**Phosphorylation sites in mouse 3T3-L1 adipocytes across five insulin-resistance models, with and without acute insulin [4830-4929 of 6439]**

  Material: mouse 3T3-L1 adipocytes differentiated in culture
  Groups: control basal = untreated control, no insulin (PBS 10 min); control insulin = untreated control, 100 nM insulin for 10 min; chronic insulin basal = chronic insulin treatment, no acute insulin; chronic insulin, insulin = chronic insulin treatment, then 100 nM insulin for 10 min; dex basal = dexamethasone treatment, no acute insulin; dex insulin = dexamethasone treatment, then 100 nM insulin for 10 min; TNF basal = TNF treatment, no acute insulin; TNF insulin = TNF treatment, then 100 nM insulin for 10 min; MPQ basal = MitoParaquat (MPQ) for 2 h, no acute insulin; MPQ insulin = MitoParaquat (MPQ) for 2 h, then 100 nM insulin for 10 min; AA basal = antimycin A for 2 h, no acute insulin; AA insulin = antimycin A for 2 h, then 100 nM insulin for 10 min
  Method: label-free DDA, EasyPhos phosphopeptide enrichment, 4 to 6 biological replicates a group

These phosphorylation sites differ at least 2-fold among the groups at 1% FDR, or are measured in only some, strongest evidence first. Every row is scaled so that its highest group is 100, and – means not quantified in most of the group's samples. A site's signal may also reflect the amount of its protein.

| gene name | site | accession | protein name | control basal | control insulin | chronic insulin basal | chronic insulin, insulin | dex basal | dex insulin | TNF basal | TNF insulin | MPQ basal | MPQ insulin | AA basal | AA insulin |
| --- | --- | --- | --- | --- | --- | --- | --- | --- | --- | --- | --- | --- | --- | --- | --- |
| Mrtfa | S606 | Q8K4J6 | Myocardin-related transcription factor A | 34 | 73 | 60 | 79 | – | 97 | 75 | 100 | – | 81 | 43 | 61 |
| Utrn | S2213 | E9Q6R7 | Utrophin | 53 | – | – | 41 | 93 | 100 | – | 21 | – | 37 | 53 | – |
| Sh3bp5 | S378 and/or S379 | Q9Z131 | SH3 domain-binding protein 5 | 79 | 53 | 86 | 64 | 35 | 28 | 100 | 85 | 70 | 63 | 88 | 57 |
| Siglec1 | T1686 | Q62230 | Sialoadhesin | 74 | 51 | 45 | 39 | 91 | 60 | 95 | 68 | 100 | 60 | 73 | 68 |
| Abcc4 | T648 | E9Q236 | ATP-binding cassette sub-family C member 4 | 77 | 38 | 54 | 31 | 100 | 63 | 47 | 35 | 77 | 35 | 53 | 35 |
| Usp9y | S1609 | F8VPU6 | Ubiquitin carboxyl-terminal hydrolase 9Y | 90 | 79 | 100 | 83 | 43 | 33 | 47 | 67 | 92 | 59 | 96 | 98 |
| Rab11fip2 | S277 | G3XA57 | Rab11 family-interacting protein 2 | 43 | 69 | 31 | 38 | 100 | 94 | 73 | 72 | 45 | 73 | 62 | 66 |
| Ahnak | T5567 | E9Q616 | AHNAK nucleoprotein | 30 | 64 | 56 | 64 | 26 | 62 | 52 | 70 | 43 | 100 | 44 | 64 |
| Irs2 | S1257 | P81122 | Insulin receptor substrate 2 | – | 43 | – | – | – | 100 | – | 53 | – | 82 | – | 27 |
| Gpsm1 | T546 | Q6IR34 | G-protein-signaling modulator 1 | 48 | 100 | 52 | 72 | 43 | 78 | 43 | 74 | 35 | 82 | 45 | 67 |
| Tfeb | S333 | Q9R210 | Transcription factor EB | 59 | – | 100 | – | 68 | – | 21 | 80 | 76 | – | – | 72 |
| Arhgap12 | S199 | Q8C0D4 | Rho GTPase-activating protein 12 | 97 | 88 | 85 | 85 | 49 | 53 | 100 | 84 | 88 | 78 | 79 | 58 |
| Tbc1d10b | S650 | Q8BHL3 | TBC1 domain family member 10B | 79 | 36 | 33 | 28 | 90 | 100 | 56 | 53 | 53 | 25 | 45 | 21 |
| Rmdn3 | S193 | Q3UJU9 | Regulator of microtubule dynamics protein 3 | 47 | 47 | 61 | 61 | 93 | 60 | 62 | 64 | 50 | 49 | 100 | 86 |
| Hivep2 | S2409 | Q3UHF7 | Transcription factor HIVEP2 | 96 | 95 | 88 | 90 | 50 | 24 | 100 | 90 | 98 | 77 | 44 | 63 |
| Mbd5 | Y232 | B1AYB6 | Methyl-CpG-binding domain protein 5 | 21 | 52 | 36 | 31 | 32 | 37 | 24 | 25 | 45 | 100 | 68 | 50 |
| Rragc | S2 | Q99K70 | Ras-related GTP-binding protein C | – | 100 | – | 50 | – | 78 | – | 86 | – | 86 | – | 43 |
| Lrba | S979 | Q9ESE1 | Lipopolysaccharide-responsive and beige-like anchor protein | 100 | 81 | 46 | 46 | 35 | 29 | 54 | 62 | 77 | 64 | 78 | 79 |
| Ahnak | S332 | E9Q616 | AHNAK nucleoprotein | 15 | 92 | 11 | 27 | 31 | 38 | 20 | 100 | 21 | – | 54 | 67 |
| Fbxo42 | S545 and/or S552 | Q6PDJ6 | F-box only protein 42 | 93 | 70 | 100 | 71 | 43 | 23 | 37 | 40 | 83 | 63 | 54 | 53 |
| Parva | S14 and/or S19 | Q9EPC1 | Alpha-parvin | 34 | 100 | – | 63 | – | 68 | 44 | 72 | – | 53 | 36 | 48 |
| Cavin2 | S288 | Q63918 | Caveolae-associated protein 2 | 100 | 54 | 70 | 56 | 90 | 51 | 85 | 54 | 98 | 67 | 86 | 49 |
| Hps5 | T664 | P59438 | BLOC-2 complex member HPS5 | 42 | 100 | 31 | 27 | 22 | 41 | 33 | 64 | 29 | 67 | 28 | 44 |
| Fgd6 | S557 | Q69ZL1 | FYVE, RhoGEF and PH domain-containing protein 6 | 85 | 71 | 87 | 93 | 72 | 42 | 93 | 100 | 90 | 52 | 59 | 43 |
| Xrn1 | S1382 | P97789 | 5'-3' exoribonuclease 1 | 74 | 89 | 56 | 52 | 71 | 100 | 69 | 86 | 40 | 87 | 59 | 57 |
| Map3k11 | T504 | Q80XI6 | Mitogen-activated protein kinase kinase kinase 11 | – | – | 63 | 100 | 32 | – | 79 | 98 | – | – | – | 100 |
| Reep3 | S209 | Q99KK1 | Receptor expression-enhancing protein 3 | 100 | 95 | 71 | 79 | 34 | 54 | 51 | 41 | 79 | 78 | 59 | 51 |
| Jcad | S351 | Q5DTX6 | Junctional cadherin 5-associated protein | – | 42 | – | 100 | – | 47 | – | 41 | – | 39 | – | 30 |
| Txlna | S523 | Q6PAM1 | Alpha-taxilin | 61 | 75 | 77 | 91 | 64 | 76 | 98 | 100 | 47 | 85 | 56 | 65 |
| Srrm1 | S672 | Q52KI8 | Serine/arginine repetitive matrix protein 1 | 92 | 63 | 74 | 52 | 100 | 75 | 55 | 39 | 83 | 71 | 79 | 96 |
| Srrm2 | S434 | Q8BTI8 | Serine/arginine repetitive matrix protein 2 | 68 | 63 | 58 | 30 | 100 | 91 | 33 | 24 | 60 | 61 | 73 | 70 |
| Irs2 | S511 | P81122 | Insulin receptor substrate 2 | 29 | 72 | – | 49 | 48 | 100 | – | 41 | 52 | – | 22 | 95 |
| Bltp3b | Y1012 | A2RSJ4 | Bridge-like lipid transfer protein family member 3B | 82 | 41 | 47 | 35 | – | 47 | – | – | 90 | 44 | 100 | 50 |
| Ehbp1 | T673 | Q69ZW3 | EH domain-binding protein 1 | – | 100 | – | – | – | 62 | – | 40 | – | 73 | – | 40 |
| Gpatch8 | S1039 | A2A6A1 | G patch domain-containing protein 8 | 56 | 47 | 47 | 39 | 100 | 79 | 50 | 45 | 55 | 53 | 55 | 66 |
| Wdr24 | T498 | Q8CFJ9 | GATOR2 complex protein WDR24 | – | 71 | 34 | 35 | 84 | 100 | 62 | 49 | 68 | 40 | – | – |
| Ctnnd1 | T310 | P30999 | Catenin delta-1 | 58 | 47 | 64 | 54 | 38 | 45 | 100 | 78 | 66 | 57 | 67 | 55 |
| Cep170b | S421 | Q80U49 | Centrosomal protein of 170 kDa protein B | – | 41 | – | 41 | – | 100 | – | 58 | – | 59 | – | 70 |
| Ttc7b | S160 | E9Q6P5 | Tetratricopeptide repeat protein 7B | 100 | 87 | 53 | 47 | 55 | 55 | 51 | 54 | 92 | 67 | 85 | 88 |
| H2bc7/H2bc1/H2bc3/… | S76 | P10853 | Histone H2B type 1-F/J/L | 49 | 47 | 53 | 54 | 100 | 82 | 60 | 63 | 43 | 44 | 53 | 52 |
| Eif5b | T287 | Q05D44 | Eukaryotic translation initiation factor 5B | 73 | 48 | 100 | 91 | 30 | – | 91 | 56 | 81 | 49 | 34 | 40 |
| Cep162 | S160 and/or S163 | Q6ZQ06 | Centrosomal protein of 162 kDa | 48 | 36 | 64 | 84 | 89 | 77 | 100 | 79 | 61 | 58 | 65 | 46 |
| Map3k1 | S915 | P53349 | Mitogen-activated protein kinase kinase kinase 1 | 88 | 88 | 87 | 100 | 43 | 50 | 76 | 88 | 83 | 79 | 88 | 94 |
| Tns2 | S915 | Q8CGB6 | Tensin-2 | 92 | 87 | 43 | 35 | 100 | 86 | 86 | 83 | 83 | 72 | 94 | 73 |
| Mief1 | S55 | Q8BGV8 | Mitochondrial dynamics protein MID51 | 83 | 55 | 100 | 74 | 71 | 66 | 67 | 60 | 70 | 40 | 45 | 40 |
| Fhod1 | S514 | Q6P9Q4 | FH1/FH2 domain-containing protein 1 | 76 | 76 | 59 | 53 | 100 | 97 | 45 | 62 | 64 | 52 | 62 | 78 |
| Fn1 | S42 | P11276 | Fibronectin | 58 | 73 | 100 | 73 | – | – | 47 | 36 | 75 | 62 | 64 | 65 |
| Arhgef5 | S782 | E9Q7D5 | Rho guanine nucleotide exchange factor 5 | – | 50 | – | – | – | 100 | – | 45 | – | 52 | – | – |
| Patl1 | S177 | Q3TC46 | Protein PAT1 homolog 1 | 97 | – | 71 | – | 100 | – | – | – | 73 | – | 86 | 23 |
| Llgl1 | S982 | Q80Y17 | Lethal(2) giant larvae protein homolog 1 | 100 | 73 | 70 | 61 | 45 | 37 | 65 | 63 | 98 | 67 | 88 | 69 |
| Cavin2 | S293 | Q63918 | Caveolae-associated protein 2 | 100 | 54 | 70 | 56 | 91 | 52 | 85 | 55 | 98 | 67 | 86 | 50 |
| Nek9 | S834 | Q8K1R7 | Serine/threonine-protein kinase Nek9 | 37 | 100 | – | 38 | 27 | 72 | 30 | 62 | 34 | 89 | 40 | 65 |
| Trak1 | S905 | Q6PD31 | Trafficking kinesin-binding protein 1 | 59 | 68 | 56 | 43 | 95 | 87 | 35 | 38 | 41 | 44 | 93 | 100 |
| Cep170 | Y1227 | Q6A065 | Centrosomal protein of 170 kDa | 100 | 22 | – | 59 | 43 | 25 | 54 | 47 | 46 | 27 | 58 | 41 |
| Cdc42ep4 | S140 | Q9JM96 | Cdc42 effector protein 4 | 72 | 45 | 49 | 41 | 80 | 43 | 100 | 72 | 96 | 67 | 86 | 44 |
| Ppp2r5a | S46 | Q6PD03 | Serine/threonine-protein phosphatase 2A 56 kDa regulatory subunit alpha isoform | 96 | 100 | 74 | 72 | 60 | 56 | 42 | 48 | 68 | 75 | – | – |
| Znf423 | S612 | Q80TS5 | Zinc finger protein 423 | 88 | 90 | 50 | 39 | 34 | 35 | 44 | 43 | 92 | 77 | 100 | 75 |
| Iqce | S374 | Q6PCQ0 | IQ domain-containing protein E | 75 | 71 | 31 | 50 | 98 | 76 | 72 | 65 | 53 | 77 | 100 | 95 |
| MGI:1921461 | S912 | Q3TEI4 | Uncharacterized protein C15orf39 homolog | 62 | 58 | 89 | 100 | 58 | 58 | 54 | 48 | 61 | 63 | 56 | 48 |
| Ubap2l | S625 | Q80X50 | Ubiquitin-associated protein 2-like | 78 | 43 | 92 | 67 | 94 | 57 | 100 | 57 | 82 | 60 | 77 | 47 |
| Golga2 | S791 | Q921M4 | Golgin subfamily A member 2 | 26 | 34 | 37 | 35 | 100 | 73 | 26 | 27 | 63 | 32 | 61 | 85 |
| Ldhb | S11 | P16125 | L-lactate dehydrogenase B chain | 100 | 89 | 88 | 84 | 81 | 78 | 50 | 46 | 88 | 80 | 90 | 89 |
| Casp3 | S12 | P70677 | Caspase-3 | 85 | 71 | 51 | 44 | 52 | 51 | 99 | 100 | 81 | 80 | 87 | 74 |
| Sec14l1 | S578 | A8Y5H7 | SEC14-like protein 1 | 88 | 69 | 51 | 35 | 100 | 75 | 49 | 51 | 92 | 72 | 57 | 57 |
| Ahnak | S5059 | E9Q616 | AHNAK nucleoprotein | 39 | 45 | 49 | 53 | 100 | 63 | 67 | 66 | 44 | 64 | 77 | 85 |
| Tom1 | S359 | O88746 | Target of Myb1 membrane trafficking protein | 89 | 39 | 89 | 45 | 47 | 29 | 84 | 28 | 100 | 42 | 97 | 26 |
| Tmem94 | S221 and/or S225 | Q7TSH8 | Transmembrane protein 94 | 100 | 93 | 51 | 47 | 47 | 48 | 42 | 47 | 92 | 80 | 63 | 59 |
| MGI:1921461 | S964 | Q3TEI4 | Uncharacterized protein C15orf39 homolog | – | 73 | 56 | 100 | – | 74 | – | 72 | 38 | 78 | – | 60 |
| Anxa2 | Y30 | P07356 | Annexin A2 | – | 95 | 64 | 100 | – | – | – | – | 32 | 82 | – | 61 |
| Stx8 | S160 | O88983 | Syntaxin-8 | – | 27 | – | – | – | – | 48 | – | 39 | – | 100 | 56 |
| Fcho2 | S467 | Q3UQN2 | F-BAR domain only protein 2 | – | 23 | 31 | 29 | 95 | 100 | – | – | 29 | – | 27 | 26 |
| Rad18 | S99 and/or S103 | Q9QXK2 | E3 ubiquitin-protein ligase RAD18 | 13 | 76 | – | – | 42 | 42 | 58 | 82 | 9 | 66 | – | 100 |
| Grhl1 | S95 | Q921D9 | Grainyhead-like protein 1 homolog | – | 25 | – | – | 100 | 63 | 45 | – | 41 | 27 | – | 24 |
| Wdr44 | T578 | Q6NVE8 | WD repeat-containing protein 44 | 35 | – | – | – | 48 | 60 | 40 | 40 | 33 | 32 | 100 | 85 |
| Pafah1b2 | T220 | Q61206 | Platelet-activating factor acetylhydrolase IB subunit alpha2 | 50 | 44 | 89 | 92 | 100 | 86 | 57 | 50 | 50 | 50 | 47 | 46 |
| Gnpat | Y24 | P98192 | Dihydroxyacetone phosphate acyltransferase | 100 | 93 | 36 | 48 | 85 | 89 | 34 | 40 | 85 | 73 | 78 | 76 |
| Eif2s2 | S2 | Q99L45 | Eukaryotic translation initiation factor 2 subunit 2 | 74 | 71 | 98 | 100 | 79 | 84 | 89 | 98 | 58 | 58 | 52 | 49 |
| Map3k3 | S340 | Q61084 | Mitogen-activated protein kinase kinase kinase 3 | 65 | 35 | 56 | – | 100 | 26 | 83 | 56 | 64 | 28 | 69 | 41 |
| Birc6 | S580 | O88738 | Dual E2 ubiquitin-conjugating enzyme/E3 ubiquitin-protein ligase BIRC6 | 91 | 88 | 86 | 100 | 48 | 49 | 84 | 90 | 88 | 84 | 85 | 95 |
| Tmf1 | T927 | B9EKI3 | TATA element modulatory factor | 54 | 39 | 100 | 87 | 44 | 32 | 80 | 59 | 55 | 47 | 58 | 48 |
| Plpp6 | S20 | Q9D4F2 | Polyisoprenoid diphosphate/phosphate phosphohydrolase PLPP6 | 60 | 77 | 17 | 57 | – | 22 | 23 | 33 | 34 | 100 | 20 | 40 |
| Srrm1 | T241 | Q52KI8 | Serine/arginine repetitive matrix protein 1 | – | – | – | 91 | – | 100 | 23 | – | – | – | – | – |
| Slc25a4 | S149 | P48962 | ADP/ATP translocase 1 | 100 | 53 | – | 24 | 60 | 47 | 26 | 24 | 53 | 38 | 61 | 61 |
| Epb41l1 | S665 | Q9Z2H5 | Band 4.1-like protein 1 | 100 | 94 | 78 | 73 | 57 | 46 | 71 | 72 | 91 | 79 | 97 | 85 |
| Map4k4 | S621 | P97820 | Mitogen-activated protein kinase kinase kinase kinase 4 | 66 | 67 | 77 | 64 | 33 | 27 | 90 | 100 | 68 | 52 | 66 | 54 |
| Dennd4a | S1225 | E9Q8V6 | DENN domain containing 4A | 56 | 100 | 33 | 41 | 67 | 94 | 33 | 56 | 48 | 79 | 51 | 79 |
| Cbx8 | Y294 | Q9QXV1 | Chromobox protein homolog 8 | 64 | 70 | 50 | 63 | 77 | 100 | 48 | 43 | 47 | 65 | 36 | 37 |
| Bag3 | S179 | Q9JLV1 | BAG family molecular chaperone regulator 3 | 42 | 33 | 100 | 79 | 37 | 33 | 45 | 43 | 47 | 38 | 48 | 32 |
| Ppdpf | S81 | Q9CR37 | Pancreatic progenitor cell differentiation and proliferation factor | 37 | 28 | – | – | 79 | 100 | – | – | – | 49 | – | – |
| Ptpn12 | S588 | P35831 | Tyrosine-protein phosphatase non-receptor type 12 | 54 | 67 | 60 | 55 | 31 | 26 | 84 | 100 | – | 59 | 35 | 38 |
| Adcy6 | S573 | Q01341 | Adenylate cyclase type 6 | 93 | 100 | 49 | 49 | 40 | 54 | 49 | 63 | 86 | 89 | 75 | 97 |
| Epb41l1 | S684 | Q9Z2H5 | Band 4.1-like protein 1 | 100 | 99 | 76 | 76 | 50 | 46 | 59 | 54 | 88 | 82 | 63 | 68 |
| Tor1aip1 | S151 | Q921T2 | Torsin-1A-interacting protein 1 | 57 | 47 | 68 | 71 | 81 | 66 | 100 | 80 | 68 | 61 | 70 | 62 |
| Prkcsh | S168 | O08795 | Glucosidase 2 subunit beta | 55 | 50 | 100 | 74 | 62 | 33 | 86 | 74 | 94 | 57 | 87 | 48 |
| Ktn1 | S75 | Q61595 | Kinectin | 28 | 26 | 37 | 57 | 30 | 41 | 100 | 88 | 55 | 49 | 53 | 37 |
| Map4 | S506 | P27546 | Microtubule-associated protein 4 | 41 | 43 | 81 | 50 | – | 32 | 82 | 100 | 56 | 53 | 49 | 42 |
| Cul4b | S200 | A2A432 | Cullin-4B | 72 | 100 | 45 | 59 | 48 | 79 | 49 | 67 | 56 | 91 | 58 | 75 |
| Zfand5 | S48 | O88878 | AN1-type zinc finger protein 5 | 47 | 40 | 52 | 47 | 100 | 71 | 52 | 49 | 44 | 50 | 50 | 43 |
| Kif1b | S1057 | Q60575 | Kinesin-like protein KIF1B | 94 | 75 | 40 | 40 | 63 | 66 | 44 | 47 | 78 | 67 | 100 | 93 |
| Triobp | S1603 | Q99KW3 | TRIO and F-actin-binding protein | 70 | 69 | 70 | 85 | 35 | 41 | 100 | 59 | 68 | 64 | 65 | 58 |